== Proteome of human HEK293T cells transfected with miR-34a, abasic-modified miR-34a or a control siRNA ==

HEK293T cells were transfected with synthetic wild-type miR-34a, a miR-34a duplex in which residues 13 and 14 carry abasic nucleotides, or a non-targeting control duplex, and whole-cell proteomes were compared two days later. MicroRNAs repress mRNAs mainly through pairing of their seed region (nucleotides 2–8). Extra supplementary pairing around nucleotides 13–16 can strengthen repression at some sites. The abasic residues remove base pairing at positions 13–14 while leaving the seed intact, so targets that depend on supplementary pairing should be repressed less by the modified miRNA.

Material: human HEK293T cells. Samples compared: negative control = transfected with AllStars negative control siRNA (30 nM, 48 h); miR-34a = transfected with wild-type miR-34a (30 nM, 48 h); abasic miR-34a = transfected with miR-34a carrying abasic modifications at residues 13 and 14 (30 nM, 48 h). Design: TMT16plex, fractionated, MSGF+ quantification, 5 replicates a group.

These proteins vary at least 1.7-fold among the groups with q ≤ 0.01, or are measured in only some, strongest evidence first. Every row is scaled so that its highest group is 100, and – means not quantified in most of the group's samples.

Gene	Description	negative control	miR-34a	abasic miR-34a
SLC29A1	Equilibrative nucleoside transporter 1	100	42	46
CDK6	Cyclin-dependent kinase 6	100	46	46
FAM76A	Protein FAM76A	100	46	46
KIF17	Kinesin-like protein	100	41	44
SYT1	Synaptotagmin-1	100	47	48
FOXJ2	Forkhead box protein J2	100	51	60
CRTC2	CREB-regulated transcription coactivator 2	100	46	53
GNAO1	Guanine nucleotide-binding protein G(o) subunit alpha	100	53	53
HOXA5	Homeobox protein Hox-A5	46	100	94
TMED8	Protein TMED8	100	56	53
H0YC42	Tumor protein D52	100	52	57
TUFT1	Tuftelin 1	100	53	57
E2F5	E2F transcription factor 5	100	47	52
FKBP1B	Peptidyl-prolyl cis-trans isomerase FKBP1B	100	56	54
RDH11	Retinol dehydrogenase 11	100	52	54
DNAI3	Dynein axonemal intermediate chain 3	55	100	96
ULBP2	UL16-binding protein 2	100	51	69
WNK2	non-specific serine/threonine protein kinase	100	55	60
CHST12	Carbohydrate sulfotransferase 12	100	57	56
CASP2	Caspase-2	100	56	61
CELSR3	Cadherin EGF LAG seven-pass G-type receptor 3	100	54	51
FBXO46	F-box only protein 46	100	51	56
IMPDH2	Inosine-5'-monophosphate dehydrogenase	53	99	100
RTL8C	Retrotransposon Gag-like protein 8C	100	49	51
SCD5	Stearoyl-CoA desaturase 5	100	55	56
TFCP2L1	Transcription factor CP2-like protein 1	100	55	57
TUSC3	Tumor suppressor candidate 3	57	96	100
CRELD1	Cysteine rich with EGF like domains 1	100	57	83
PLAT	Tissue-type plasminogen activator	56	100	88
MAP3K21	Mitogen-activated protein kinase kinase kinase 21	100	58	61
EFNB1	Ephrin-B1	100	57	56
SHKBP1	SH3KBP1 binding protein 1	100	57	58
TK1	Thymidine kinase, cytosolic	100	56	53
HSPH1	Heat shock protein 105 kDa	39	60	100
SLC16A3	Monocarboxylate transporter 4	37	72	100
ERVK3-1	Endogenous retrovirus group K3 member 1	40	39	100
UBTD2	Ubiquitin domain-containing protein 2	44	56	100
ACTN1	Alpha-actinin-1	46	53	100
RBX1	E3 ubiquitin-protein ligase RBX1	49	69	100
EIF2B4	Translation initiation factor eIF2B subunit delta	48	57	100
MDK	Midkine	48	62	100
MT-CO1	Cytochrome c oxidase subunit 1	48	59	100
EIF1	Eukaryotic translation initiation factor 1	50	52	100
USP9X	Ubiquitin specific peptidase 9 X-linked	58	71	100
PANK3	Pantothenate kinase 3	57	65	100
MT-ND3	NADH-ubiquinone oxidoreductase chain 3	57	68	100
COX6B1	Cytochrome c oxidase subunit 6B1	58	66	100

Most proteins that vary peak in control-transfected cells and are lowered to a similar degree by both miR-34a forms, among them the established miR-34a targets CDK6 and E2F5, as expected for seed-driven repression. A few, such as ULBP2 and CRELD1, are repressed noticeably less by the abasic form, consistent with a contribution from pairing at residues 13–14. The miRNA is a synthetic duplex transfected at high dose, so some changes may reflect overexpression or off-target effects rather than endogenous miR-34a activity.